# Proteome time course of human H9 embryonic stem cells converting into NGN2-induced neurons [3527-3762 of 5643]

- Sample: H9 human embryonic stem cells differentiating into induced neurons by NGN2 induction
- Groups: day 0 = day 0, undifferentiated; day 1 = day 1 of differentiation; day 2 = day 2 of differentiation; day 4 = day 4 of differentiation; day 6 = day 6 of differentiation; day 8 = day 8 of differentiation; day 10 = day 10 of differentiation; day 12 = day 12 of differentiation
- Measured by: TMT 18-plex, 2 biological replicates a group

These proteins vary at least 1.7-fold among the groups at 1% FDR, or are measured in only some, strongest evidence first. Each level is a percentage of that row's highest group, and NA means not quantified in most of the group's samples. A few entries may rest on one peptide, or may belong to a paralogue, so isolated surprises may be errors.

| Gene | Protein name | day 0 | day 1 | day 2 | day 4 | day 6 | day 8 | day 10 | day 12 |
| --- | --- | --- | --- | --- | --- | --- | --- | --- | --- |
| CYB5R3 | NADH-cytochrome b5 reductase 3 | 46 | 59 | 66 | 69 | 73 | 93 | 100 | 97 |
| TDP1 | Tyrosyl-DNA phosphodiesterase 1 | 100 | 71 | 58 | 48 | 46 | 55 | 57 | 52 |
| PPP1R2 | Protein phosphatase inhibitor 2 | 42 | 58 | 63 | 65 | 60 | 85 | 100 | 91 |
| TTC13 | Tetratricopeptide repeat protein 13 | 45 | 70 | 100 | 94 | 97 | 84 | 86 | 94 |
| NCSTN | Nicastrin | 38 | 54 | 65 | 79 | 88 | 72 | 74 | 100 |
| ATAD5 | ATPase family AAA domain-containing protein 5 | 86 | 100 | 65 | 44 | 44 | 38 | 36 | 35 |
| GALNT12 | Polypeptide N-acetylgalactosaminyltransferase 12 | 83 | 90 | 100 | 82 | 64 | 56 | 43 | 38 |
| HERC2 | E3 ubiquitin-protein ligase HERC2 | 100 | 63 | 57 | 49 | 48 | 46 | 52 | 53 |
| FRS2 | Fibroblast growth factor receptor substrate 2 | 37 | 90 | 78 | 100 | 76 | 69 | 62 | 56 |
| MED13L | Mediator of RNA polymerase II transcription subunit 13-like | 48 | 44 | 52 | 93 | 100 | 50 | 55 | 66 |
| AP3B1 | AP-3 complex subunit beta-1 | 100 | 52 | 46 | 55 | 58 | 36 | 38 | 43 |
| NOP53 | Ribosome biogenesis protein NOP53 | 100 | 99 | 61 | 57 | 51 | 49 | 43 | 43 |
| RPL18 | Large ribosomal subunit protein eL18 | 100 | 95 | 77 | 62 | 55 | 49 | 50 | 47 |
| MMP15 | Matrix metalloproteinase-15 | 100 | 42 | 59 | 57 | 60 | 61 | 70 | 60 |
| LNX2 | Ligand of Numb protein X 2 | 95 | 100 | 85 | 52 | 46 | 47 | 48 | 44 |
| FAM107B | Protein FAM107B | 34 | 42 | 34 | 48 | 70 | 74 | 84 | 100 |
| ZMYM3 | Zinc finger MYM-type protein 3 | 100 | 82 | 64 | 75 | 72 | 54 | 47 | 48 |
| EGLN1 | Egl nine homolog 1 | 46 | 57 | 78 | 97 | 100 | 84 | 85 | 96 |
| EIF3CL | Eukaryotic translation initiation factor 3 subunit C-like protein | 100 | 84 | 74 | 67 | 59 | 42 | 50 | 53 |
| RPS17 | Small ribosomal subunit protein eS17 | 100 | 87 | 69 | 58 | 56 | 50 | 50 | 48 |
| NMRAL1 | NmrA-like family domain-containing protein 1 | 100 | 88 | 73 | 55 | 46 | 48 | 53 | 51 |
| INO80C | INO80 complex subunit C | 100 | 73 | 87 | 69 | 58 | 48 | 48 | 40 |
| BSCL2 | Seipin | 47 | 51 | 54 | 39 | 46 | 64 | 79 | 100 |
| PNO1 | RNA-binding protein PNO1 | 92 | 100 | 75 | 100 | 85 | 45 | 37 | 48 |
| CNK3/IPCEF1 | CNK3/IPCEF1 fusion protein | 71 | 75 | 100 | 64 | 54 | 52 | 41 | 39 |
| NOP9 | Nucleolar protein 9 | 100 | 67 | 54 | 42 | 46 | 56 | 57 | 65 |
| DENND3 | DENN domain-containing protein 3 | 42 | 45 | 79 | 75 | 73 | 87 | 100 | 99 |
| BRIP1 | Fanconi anemia group J protein | 97 | 100 | 86 | 59 | 65 | 51 | 52 | 48 |
| MAD2L2 | Mitotic spindle assembly checkpoint protein MAD2B | 100 | 46 | 44 | 57 | 69 | 68 | 65 | 67 |
| RPAP2 | Putative RNA polymerase II subunit B1 CTD phosphatase RPAP2 | 100 | 68 | 54 | 52 | 53 | 49 | 50 | 47 |
| ADAM22 | Disintegrin and metalloproteinase domain-containing protein 22 | 47 | 56 | 100 | 97 | 90 | 78 | 77 | 84 |
| LAMP2 | Lysosome-associated membrane glycoprotein 2 | 41 | 77 | 100 | 96 | 89 | 76 | 90 | 85 |
| MEGF8 | Multiple epidermal growth factor-like domains protein 8 | 48 | 61 | 87 | 93 | 91 | 100 | 97 | 96 |
| CRLF3 | Cytokine receptor-like factor 3 | 67 | 99 | 100 | 75 | 62 | 63 | 52 | 48 |
| RPL27A | Large ribosomal subunit protein uL15 | 100 | 76 | 54 | 57 | 51 | 40 | 38 | 34 |
| ZNFX1 | NFX1-type zinc finger-containing protein 1 | 91 | 100 | 61 | 55 | 48 | 51 | 53 | 54 |
| RYR1 | Ryanodine receptor 1 | 47 | 60 | 71 | 97 | 85 | 100 | 99 | 96 |
| A0A0B4J2A0 | readthrough, FGGY_N domain-containing protein | 100 | 92 | 86 | 66 | 58 | 59 | 53 | 48 |
| TTC1 | Tetratricopeptide repeat protein 1 | 100 | 83 | 64 | 55 | 51 | 51 | 47 | 47 |
| DHX29 | ATP-dependent RNA helicase DHX29 | 93 | 100 | 93 | 68 | 55 | 50 | 51 | 52 |
| VAPB | Vesicle-associated membrane protein-associated protein B/C | 48 | 55 | 65 | 66 | 76 | 91 | 100 | 97 |
| ZDHHC22 | Palmitoyltransferase ZDHHC22 | 100 | 79 | 61 | 40 | 52 | 58 | 65 | 56 |
| RPA2 | Replication protein A 32 kDa subunit | 56 | 48 | 55 | 74 | 81 | 100 | 96 | 85 |
| DVL1 | Segment polarity protein dishevelled homolog DVL-1 | 49 | 45 | 43 | 43 | 49 | 69 | 84 | 100 |
| RNF181 | E3 ubiquitin-protein ligase RNF181 | 68 | 100 | 53 | 36 | 50 | 87 | 86 | 69 |
| RAB3IL1 | Guanine nucleotide exchange factor for Rab-3A | 100 | 89 | 72 | 48 | 36 | 47 | 48 | 45 |
| IMP3 | U3 small nucleolar ribonucleoprotein protein IMP3 | 100 | 77 | 61 | 54 | 49 | 37 | 35 | 37 |
| SUB1 | Activated RNA polymerase II transcriptional coactivator p15 | 100 | 31 | 33 | 38 | 32 | 38 | 44 | 31 |
| HDAC5 | Histone deacetylase 5 | 49 | 48 | 79 | 74 | 79 | 72 | 87 | 100 |
| PARD3B | Partitioning defective 3 homolog B | 32 | 29 | 47 | 77 | 100 | 64 | 60 | 52 |
| GGCX | Vitamin K-dependent gamma-carboxylase | 76 | 97 | 100 | 80 | 68 | 51 | 49 | 49 |
| PHF6 | PHD finger protein 6 | 100 | 48 | 37 | 59 | 79 | 38 | 38 | 36 |
| MIPOL1 | Mirror-image polydactyly gene 1 protein | 36 | 77 | 97 | 90 | 100 | 66 | 59 | 80 |
| RPS10 | Small ribosomal subunit protein eS10 | 100 | 90 | 73 | 58 | 55 | 50 | 53 | 48 |
| SLC27A4 | Long-chain fatty acid transport protein 4 | 69 | 44 | 53 | 41 | 44 | 77 | 100 | 61 |
| CAMSAP1 | Calmodulin-regulated spectrin-associated protein 1 | 47 | 44 | 47 | 60 | 65 | 76 | 90 | 100 |
| HSD17B11 | Estradiol 17-beta-dehydrogenase 11 | 49 | 55 | 59 | 71 | 97 | 100 | 94 | 97 |
| BCL2L11 | Bcl-2-like protein 11 | 40 | 53 | 63 | 89 | 100 | 71 | 81 | 67 |
| MCAM | Cell surface glycoprotein MUC18 | 61 | 45 | 47 | 64 | 100 | 79 | 60 | 47 |
| GXYLT1 | Glucoside xylosyltransferase 1 | 44 | 54 | 62 | 85 | 89 | 91 | 100 | 60 |
| PCCA | Propionyl-CoA carboxylase alpha chain, mitochondrial | 48 | 51 | 57 | 76 | 90 | 89 | 89 | 100 |
| RPS19 | Small ribosomal subunit protein eS19 | 100 | 74 | 63 | 51 | 46 | 48 | 47 | 42 |
| FAM13A | Protein FAM13A | 43 | 100 | 97 | 96 | 77 | 78 | 80 | 92 |
| MTREX | Exosome RNA helicase MTR4 | 100 | 92 | 79 | 69 | 65 | 52 | 48 | 51 |
| FRY | Protein furry homolog | 39 | 72 | 76 | 49 | 51 | 58 | 73 | 100 |
| NDUFB9 | NADH dehydrogenase [ubiquinone] 1 beta subcomplex subunit 9 | 49 | 44 | 44 | 59 | 68 | 76 | 86 | 100 |
| MYBL2 | Myb-related protein B | 83 | 100 | 90 | 56 | 69 | 48 | 51 | 52 |
| SNAPC1 | snRNA-activating protein complex subunit 1 | 100 | 67 | 50 | 47 | 49 | 53 | 44 | 47 |
| RAB4A | Ras-related protein Rab-4A | 39 | 57 | 69 | 73 | 74 | 97 | 98 | 100 |
| TLE5 | TLE family member 5 | 46 | 47 | 35 | 36 | 64 | 75 | 92 | 100 |
| TENT2 | Poly(A) RNA polymerase GLD2 | 100 | 68 | 63 | 58 | 48 | 40 | 39 | 42 |
| NLE1 | Notchless protein homolog 1 | 100 | 82 | 72 | 63 | 52 | 46 | 44 | 39 |
| PYCR2 | Pyrroline-5-carboxylate reductase 2 | 100 | 78 | 75 | 64 | 46 | 51 | 47 | 43 |
| EIF3B | Eukaryotic translation initiation factor 3 subunit B | 100 | 89 | 75 | 68 | 61 | 43 | 52 | 58 |
| SIRPA | Tyrosine-protein phosphatase non-receptor type substrate 1 | 42 | 46 | 76 | 71 | 100 | 77 | 65 | 45 |
| SIGMAR1 | Sigma non-opioid intracellular receptor 1 | 39 | 58 | 100 | 85 | 69 | 60 | 56 | 57 |
| FASTKD5 | FAST kinase domain-containing protein 5, mitochondrial | 100 | 90 | 77 | 62 | 57 | 48 | 49 | 47 |
| SPTLC2 | Serine palmitoyltransferase 2 | 100 | 84 | 62 | 43 | 46 | 59 | 53 | 52 |
| BUD23 | 18S rRNA (guanine-N(7))-methyltransferase | 87 | 89 | 87 | 97 | 100 | 42 | 33 | 49 |
| CELF2 | CUGBP Elav-like family member 2 | 45 | 45 | 74 | 100 | 73 | 68 | 57 | 48 |
| SMARCA2 | SWI/SNF-related matrix-associated actin-dependent regulator of chromatin subfamily A member 2 | 36 | 53 | 55 | 68 | 72 | 93 | 100 | 83 |
| DVL3 | Segment polarity protein dishevelled homolog DVL-3 | 47 | 57 | 69 | 81 | 77 | 88 | 92 | 100 |
| PASK | PAS domain-containing serine/threonine-protein kinase | 100 | 67 | 58 | 46 | 60 | 52 | 53 | 57 |
| ZNF654 | Zinc finger protein 654 | 43 | 49 | 67 | 100 | 71 | 62 | 63 | 60 |
| TMC7 | Transmembrane channel-like protein 7 | 63 | 100 | 76 | 68 | 60 | 63 | 47 | 41 |
| RAC2 | Ras-related C3 botulinum toxin substrate 2 | 32 | 58 | 100 | 42 | 41 | 33 | 26 | 19 |
| RPRD1B | Regulation of nuclear pre-mRNA domain-containing protein 1B | 49 | 54 | 67 | 91 | 96 | 100 | 97 | 95 |
| EXOG | Nuclease EXOG, mitochondrial | 47 | 69 | 85 | 99 | 100 | 89 | 96 | 98 |
| ASAP2 | Arf-GAP with SH3 domain, ANK repeat and PH domain-containing protein 2 | 46 | 52 | 62 | 79 | 100 | 87 | 69 | 76 |
| RASAL2 | Ras GTPase-activating protein nGAP | 100 | 68 | 64 | 51 | 53 | 41 | 50 | 52 |
| DEPTOR | DEP domain-containing mTOR-interacting protein | 56 | 38 | 55 | 100 | 83 | 72 | 68 | 77 |
| APPBP2 | Amyloid protein-binding protein 2 | 36 | 53 | 62 | 83 | 82 | 98 | 100 | 83 |
| HADH | Hydroxyacyl-coenzyme A dehydrogenase, mitochondrial | 49 | 56 | 87 | 94 | 100 | 99 | 91 | 83 |
| TNPO3 | Transportin-3 | 100 | 79 | 68 | 61 | 59 | 49 | 47 | 59 |
| E2F7 | Transcription factor E2F7 | 40 | 92 | 100 | 84 | 80 | 43 | 39 | 38 |
| DISP3 | Protein dispatched homolog 3 | 29 | 27 | 35 | 34 | 64 | 82 | 100 | 91 |
| TEX264 | Testis-expressed protein 264 | 45 | 47 | 53 | 60 | 66 | 82 | 94 | 100 |
| MFGE8 | Lactadherin | 69 | 100 | 78 | 55 | 45 | 35 | 61 | 73 |
| SYNGAP1 | Ras/Rap GTPase-activating protein SynGAP | 54 | 41 | 42 | 45 | 62 | 75 | 96 | 100 |
| TAF1A | TATA box-binding protein-associated factor RNA polymerase I subunit A | 95 | 78 | 97 | 99 | 100 | 41 | 41 | 72 |
| VAV3 | Guanine nucleotide exchange factor VAV3 | 87 | 68 | 61 | 44 | 58 | 69 | 86 | 100 |
| LGALS8 | Galectin-8 | 67 | 39 | 49 | 63 | 86 | 100 | 96 | 81 |
| ABHD17B | Alpha/beta hydrolase domain-containing protein 17B | 100 | 80 | 59 | 52 | 50 | 47 | 58 | 45 |
| GNB1 | Guanine nucleotide-binding protein G(I)/G(S)/G(T) subunit beta-1 | 33 | 57 | 67 | 65 | 57 | 83 | 94 | 100 |
| FOXM1 | Forkhead box protein M1 | 100 | 93 | 89 | 59 | 78 | 43 | 52 | 48 |
| COX5B | Cytochrome c oxidase subunit 5B, mitochondrial | 68 | 44 | 52 | 56 | 49 | 88 | 100 | 91 |
| NHEJ1 | Non-homologous end-joining factor 1 | 48 | 52 | 54 | 51 | 51 | 84 | 100 | 83 |
| GLO1 | Lactoylglutathione lyase | 42 | 62 | 89 | 73 | 59 | 100 | 82 | 73 |
| STOM | Stomatin | 65 | 86 | 100 | 58 | 45 | 53 | 67 | 59 |
| MAPDA | N6-Methyl-AMP deaminase | 39 | 42 | 46 | 71 | 75 | 87 | 100 | 99 |
| NUMB | Protein numb homolog | 100 | 67 | 69 | 59 | 51 | 35 | 34 | 39 |
| ARL2 | ADP-ribosylation factor-like protein 2 | 100 | 92 | 98 | 84 | 69 | 61 | 55 | 47 |
| TRAF5 | TNF receptor-associated factor 5 | 77 | 88 | 100 | 65 | 59 | 70 | 64 | 40 |
| HOOK2 | Protein Hook homolog 2 | 100 | 73 | 57 | 44 | 54 | 59 | 55 | 51 |
| ARID3B | AT-rich interactive domain-containing protein 3B | 93 | 100 | 79 | 60 | 49 | 45 | 46 | 52 |
| GYG2 | Glycogenin-2 | 100 | 100 | 92 | 79 | 73 | 44 | 38 | 45 |
| CEP68 | Centrosomal protein of 68 kDa | 39 | 38 | 69 | 87 | 100 | 88 | 94 | 97 |
| HSPA1B | Heat shock 70 kDa protein 1B | 43 | 93 | 100 | 67 | 62 | 74 | 84 | 86 |
| TMA16 | Translation machinery-associated protein 16 | 100 | 67 | 55 | 69 | 74 | 45 | 44 | 44 |
| KYAT3 | Kynurenine--oxoglutarate transaminase 3 | 46 | 67 | 100 | 82 | 67 | 59 | 57 | 53 |
| IFT80 | Intraflagellar transport protein 80 homolog | 63 | 100 | 99 | 80 | 71 | 61 | 52 | 49 |
| USP39 | Ubiquitin carboxyl-terminal hydrolase 39 | 100 | 66 | 60 | 56 | 58 | 43 | 51 | 64 |
| CAMK2B | Calcium/calmodulin-dependent protein kinase type II subunit beta | 41 | 40 | 52 | 65 | 68 | 83 | 87 | 100 |
| ESYT1 | Extended synaptotagmin-1 | 100 | 83 | 66 | 51 | 56 | 47 | 45 | 50 |
| SESN1 | Sestrin-1 | 44 | 51 | 72 | 100 | 75 | 82 | 86 | 77 |
| ZNF407 | Zinc finger protein 407 | 40 | 63 | 67 | 97 | 100 | 54 | 47 | 71 |
| EEF1A1 | Elongation factor 1-alpha 1 | 100 | 90 | 68 | 48 | 49 | 47 | 53 | 52 |
| EIF4A2 | Eukaryotic initiation factor 4A-II | 54 | 45 | 50 | 52 | 59 | 81 | 85 | 100 |
| DYNC2I1 | Cytoplasmic dynein 2 intermediate chain 1 | 95 | 62 | 52 | 84 | 100 | 50 | 35 | 90 |
| CLIC1 | Chloride intracellular channel protein 1 | 100 | 72 | 54 | 45 | 37 | 49 | 76 | 47 |
| TRIM65 | E3 ubiquitin-protein ligase TRIM65 | 100 | 99 | 93 | 83 | 76 | 52 | 47 | 51 |
| PYCR1 | Pyrroline-5-carboxylate reductase 1, mitochondrial | 100 | 76 | 65 | 47 | 33 | 42 | 39 | 39 |
| GPSM2 | G-protein-signaling modulator 2 | 45 | 54 | 67 | 65 | 92 | 99 | 99 | 100 |
| GRHPR | Glyoxylate reductase/hydroxypyruvate reductase | 52 | 48 | 55 | 68 | 73 | 100 | 96 | 88 |
| TRMT13 | tRNA:m(4)X modification enzyme TRM13 homolog | 88 | 93 | 85 | 100 | 90 | 65 | 52 | 47 |
| DCAF5 | DDB1- and CUL4-associated factor 5 | 40 | 47 | 65 | 92 | 91 | 96 | 100 | 100 |
| SYVN1 | E3 ubiquitin-protein ligase synoviolin | 47 | 56 | 59 | 64 | 72 | 81 | 87 | 100 |
| WDR35 | WD repeat-containing protein 35 | 100 | 55 | 47 | 75 | 86 | 72 | 75 | 84 |
| ECHDC3 | Enoyl-CoA hydratase domain-containing protein 3, mitochondrial | 100 | 80 | 95 | 92 | 68 | 63 | 51 | 45 |
| CIT | Citron Rho-interacting kinase | 95 | 85 | 100 | 56 | 61 | 52 | 56 | 50 |
| MRPS23 | Small ribosomal subunit protein mS23 | 100 | 80 | 69 | 65 | 57 | 59 | 51 | 44 |
| VBP1 | Prefoldin subunit 3 | 48 | 61 | 66 | 73 | 80 | 91 | 100 | 100 |
| TMEM222 | Transmembrane protein 222 | 48 | 47 | 56 | 70 | 88 | 91 | 100 | 100 |
| FAM120A | Constitutive coactivator of PPAR-gamma-like protein 1 | 60 | 69 | 84 | 100 | 81 | 55 | 44 | 52 |
| DTD2 | D-aminoacyl-tRNA deacylase 2 | 55 | 49 | 58 | 78 | 80 | 92 | 100 | 97 |
| SMARCD2 | SWI/SNF-related matrix-associated actin-dependent regulator of chromatin subfamily D member 2 | 100 | 78 | 65 | 56 | 55 | 45 | 49 | 60 |
| AKAP7 | A-kinase anchor protein 7 isoform gamma | 45 | 37 | 46 | 80 | 85 | 100 | 96 | 85 |
| MCM4 | DNA replication licensing factor MCM4 | 100 | 94 | 84 | 66 | 62 | 56 | 55 | 49 |
| ARHGAP35 | Rho GTPase-activating protein 35 | 47 | 50 | 56 | 63 | 78 | 85 | 90 | 100 |
| IGF2BP3 | Insulin-like growth factor 2 mRNA-binding protein 3 | 62 | 44 | 42 | 50 | 61 | 89 | 100 | 66 |
| BRINP1 | BMP/retinoic acid-inducible neural-specific protein 1 | 100 | 80 | 45 | 39 | 50 | 63 | 61 | 70 |
| PRKCI | Protein kinase C iota type | 79 | 100 | 95 | 57 | 52 | 52 | 50 | 47 |
| DNAAF5 | Dynein axonemal assembly factor 5 | 100 | 67 | 64 | 67 | 59 | 45 | 38 | 36 |
| EIF3F | Eukaryotic translation initiation factor 3 subunit F | 100 | 76 | 69 | 66 | 52 | 42 | 46 | 49 |
| IGFBP2 | Insulin-like growth factor-binding protein 2 | 100 | 53 | 37 | 73 | 67 | 99 | 98 | 73 |
| CEP97 | Centrosomal protein of 97 kDa | 59 | 46 | 47 | 62 | 80 | 100 | 100 | 96 |
| SUCLG2 | Succinate--CoA ligase [GDP-forming] subunit beta, mitochondrial | 49 | 57 | 89 | 100 | 95 | 95 | 88 | 73 |
| SGSH | N-sulphoglucosamine sulphohydrolase | 46 | 44 | 57 | 68 | 82 | 87 | 100 | 94 |
| PPARD | Peroxisome proliferator-activated receptor delta | 48 | 57 | 74 | 59 | 64 | 80 | 88 | 100 |
| ARFIP2 | Arfaptin-2 | 100 | 99 | 96 | 71 | 57 | 50 | 48 | 54 |
| ARL8A | ADP-ribosylation factor-like protein 8A | 44 | 40 | 43 | 50 | 58 | 82 | 100 | 85 |
| NFATC3 | Nuclear factor of activated T-cells, cytoplasmic 3 | 45 | 56 | 67 | 81 | 86 | 96 | 100 | 100 |
| NIT2 | Omega-amidase NIT2 | 44 | 49 | 60 | 77 | 83 | 95 | 100 | 97 |
| AGPS | Alkyldihydroxyacetonephosphate synthase, peroxisomal | 100 | 82 | 82 | 49 | 56 | 48 | 55 | 52 |
| CEP250 | Centrosome-associated protein CEP250 | 51 | 51 | 55 | 70 | 96 | 93 | 96 | 100 |
| OTUD6B | Deubiquitinase OTUD6B | 100 | 73 | 56 | 49 | 47 | 50 | 51 | 49 |
| NDC80 | Kinetochore protein NDC80 homolog | 99 | 93 | 100 | 65 | 76 | 54 | 57 | 49 |
| FKBP1A | Peptidyl-prolyl cis-trans isomerase FKBP1A | 58 | 45 | 52 | 68 | 67 | 90 | 98 | 100 |
| LRPPRC | Leucine-rich PPR motif-containing protein, mitochondrial | 100 | 92 | 92 | 81 | 64 | 57 | 54 | 45 |
| EIF4B | Eukaryotic translation initiation factor 4B | 100 | 92 | 73 | 55 | 54 | 53 | 48 | 55 |
| FCHSD2 | F-BAR and double SH3 domains protein 2 | 53 | 48 | 55 | 73 | 83 | 85 | 100 | 99 |
| NF2 | Merlin | 40 | 43 | 49 | 70 | 89 | 56 | 70 | 100 |
| RHOC | Rho-related GTP-binding protein RhoC | 39 | 46 | 63 | 67 | 56 | 78 | 100 | 95 |
| VPS52 | Vacuolar protein sorting-associated protein 52 homolog | 50 | 52 | 59 | 78 | 80 | 91 | 94 | 100 |
| TSEN34 | tRNA-splicing endonuclease subunit Sen34 | 46 | 50 | 60 | 70 | 98 | 96 | 100 | 83 |
| PNKP | Bifunctional polynucleotide phosphatase/kinase | 81 | 100 | 71 | 52 | 51 | 45 | 47 | 52 |
| POMGNT2 | Protein O-linked-mannose beta-1,4-N-acetylglucosaminyltransferase 2 | 45 | 54 | 67 | 84 | 94 | 83 | 93 | 100 |
| PSIP1 | PC4 and SFRS1-interacting protein | 100 | 75 | 47 | 42 | 36 | 48 | 43 | 49 |
| TUBGCP5 | Gamma-tubulin complex component 5 | 46 | 86 | 100 | 92 | 95 | 81 | 82 | 82 |
| MYO9A | Unconventional myosin-IXa | 50 | 51 | 60 | 66 | 75 | 83 | 95 | 100 |
| VASH2 | Tubulinyl-Tyr carboxypeptidase 2 | 82 | 100 | 66 | 54 | 46 | 50 | 44 | 50 |
| GNAI2 | Guanine nucleotide-binding protein G(i) subunit alpha-2 | 46 | 44 | 48 | 60 | 57 | 80 | 93 | 100 |
| PARP16 | Protein mono-ADP-ribosyltransferase PARP16 | 49 | 51 | 75 | 88 | 95 | 100 | 93 | 86 |
| CTNS | Cystinosin | 35 | 82 | 79 | 74 | 100 | 62 | 49 | 52 |
| FBXO3 | F-box only protein 3 | 49 | 60 | 100 | 86 | 62 | 47 | 42 | 42 |
| RIMKLB | Beta-citrylglutamate synthase B | 97 | 100 | 64 | 52 | 47 | 46 | 43 | 33 |
| USP32 | Ubiquitin carboxyl-terminal hydrolase 32 | 100 | 88 | 72 | 48 | 49 | 45 | 50 | 52 |
| ABCB8 | Mitochondrial potassium channel ATP-binding subunit | 100 | 80 | 75 | 71 | 55 | 44 | 52 | 55 |
| TRIM44 | Tripartite motif-containing protein 44 | 44 | 76 | 100 | 98 | 88 | 75 | 64 | 56 |
| NUP155 | Nuclear pore complex protein Nup155 | 100 | 70 | 72 | 65 | 60 | 50 | 46 | 49 |
| TPM3 | Tropomyosin alpha-3 chain | 100 | 49 | 38 | 36 | 30 | 73 | 90 | 38 |
| EPG5 | Ectopic P granules protein 5 homolog | 100 | 91 | 80 | 61 | 52 | 51 | 51 | 53 |
| PTPN12 | Tyrosine-protein phosphatase non-receptor type 12 | 100 | 74 | 53 | 44 | 56 | 61 | 60 | 57 |
| FAHD2A | Oxaloacetate tautomerase FAHD2A, mitochondrial | 100 | 87 | 97 | 92 | 69 | 58 | 57 | 48 |
| ZC3HAV1L | Zinc finger CCCH-type antiviral protein 1-like | 39 | 62 | 92 | 79 | 80 | 100 | 87 | 79 |
| MRPL10 | Large ribosomal subunit protein uL10m | 81 | 91 | 88 | 100 | 96 | 56 | 43 | 77 |
| TNIK | TRAF2 and NCK-interacting protein kinase | 100 | 66 | 47 | 46 | 44 | 51 | 54 | 63 |
| GEMIN8 | Gem-associated protein 8 | 99 | 100 | 99 | 67 | 58 | 55 | 49 | 55 |
| MGAT5 | Alpha-1,6-mannosylglycoprotein 6-beta-N-acetylglucosaminyltransferase A | 61 | 100 | 83 | 57 | 50 | 51 | 50 | 49 |
| ZNF593 | Zinc finger protein 593 | 100 | 82 | 63 | 57 | 58 | 47 | 42 | 39 |
| CMTR1 | Cap-specific mRNA (nucleoside-2'-O-)-methyltransferase 1 | 48 | 63 | 89 | 100 | 84 | 71 | 64 | 61 |
| SASS6 | Spindle assembly abnormal protein 6 homolog | 77 | 100 | 66 | 56 | 60 | 54 | 51 | 48 |
| BCL2L2 | Bcl-2-like protein 2 | 44 | 62 | 66 | 64 | 71 | 86 | 100 | 100 |
| UBQLN4 | Ubiquilin-4 | 44 | 50 | 52 | 78 | 90 | 100 | 97 | 96 |
| MLXIP | MLX-interacting protein | 46 | 46 | 57 | 56 | 62 | 64 | 78 | 100 |
| CEP135 | Centrosomal protein of 135 kDa | 100 | 90 | 66 | 55 | 62 | 51 | 46 | 45 |
| RPL30 | Large ribosomal subunit protein eL30 | 100 | 97 | 75 | 58 | 49 | 69 | 58 | 49 |
| NCAPD3 | Condensin-2 complex subunit D3 | 70 | 95 | 100 | 73 | 79 | 48 | 44 | 64 |
| PPP1R21 | Protein phosphatase 1 regulatory subunit 21 | 53 | 50 | 62 | 74 | 81 | 93 | 99 | 100 |
| SCAMP4 | Secretory carrier-associated membrane protein 4 | 46 | 49 | 61 | 77 | 93 | 93 | 93 | 100 |
| TRIM26 | Tripartite motif-containing protein 26 | 53 | 96 | 100 | 63 | 49 | 73 | 69 | 71 |
| CEP104 | Centrosomal protein of 104 kDa | 64 | 100 | 62 | 44 | 55 | 73 | 68 | 69 |
| YARS2 | Tyrosine--tRNA ligase, mitochondrial | 100 | 90 | 83 | 70 | 65 | 63 | 57 | 48 |
| HSPA4 | Heat shock 70 kDa protein 4 | 80 | 100 | 75 | 69 | 62 | 47 | 44 | 68 |
| GTF2H4 | General transcription factor IIH subunit 4 | 100 | 58 | 52 | 62 | 69 | 38 | 44 | 52 |
| PKNOX2 | Homeobox protein PKNOX2 | 48 | 46 | 47 | 72 | 100 | 89 | 87 | 99 |
| POLR1F | DNA-directed RNA polymerase I subunit RPA43 | 65 | 87 | 80 | 100 | 86 | 57 | 54 | 39 |
| ACSL3 | Fatty acid CoA ligase Acsl3 | 100 | 100 | 82 | 52 | 51 | 56 | 61 | 53 |
| PARD6G | Partitioning defective 6 homolog gamma | 100 | 82 | 71 | 59 | 45 | 40 | 43 | 34 |
| ATF6B | Cyclic AMP-dependent transcription factor ATF-6 beta | 42 | 49 | 49 | 61 | 71 | 100 | 94 | 95 |
| PLEKHH3 | Pleckstrin homology domain-containing family H member 3 | 76 | 38 | 44 | 42 | 60 | 81 | 83 | 100 |
| REV1 | DNA repair protein REV1 | 100 | 77 | 69 | 66 | 66 | 54 | 49 | 46 |
| PEPD | Xaa-Pro dipeptidase | 47 | 56 | 100 | 68 | 55 | 53 | 53 | 51 |
| AFDN | Afadin | 48 | 61 | 71 | 74 | 83 | 88 | 93 | 100 |
| ERBIN | Erbin | 47 | 73 | 77 | 100 | 94 | 69 | 68 | 71 |
| RBM15B | Putative RNA-binding protein 15B | 53 | 49 | 52 | 75 | 91 | 83 | 85 | 100 |
| MTARC1 | Mitochondrial amidoxime-reducing component 1 | 100 | 57 | 44 | 46 | 56 | 59 | 56 | 50 |
| FAM98A | Protein FAM98A | 100 | 51 | 43 | 45 | 40 | 84 | 99 | 50 |
| STK36 | Serine/threonine-protein kinase 36 | 100 | 70 | 46 | 62 | 54 | 59 | 51 | 41 |
| SPRYD7 | SPRY domain-containing protein 7 | 47 | 84 | 100 | 97 | 77 | 93 | 84 | 79 |
| HDDC2 | 5'-deoxynucleotidase HDDC2 | 56 | 49 | 55 | 91 | 100 | 98 | 99 | 93 |
| JAG1 | Protein jagged-1 | 100 | 65 | 40 | 94 | 74 | 63 | 61 | 43 |
| SH3PXD2B | SH3 and PX domain-containing protein 2B | 50 | 51 | 66 | 74 | 90 | 87 | 100 | 95 |
| MYL12B | Myosin regulatory light chain 12B | 100 | 78 | 73 | 56 | 52 | 44 | 47 | 49 |
| SDCBP | Syntenin-1 | 47 | 73 | 100 | 75 | 66 | 56 | 58 | 68 |
| DIPK2A | Divergent protein kinase domain 2A | 100 | 79 | 74 | 91 | 84 | 56 | 50 | 44 |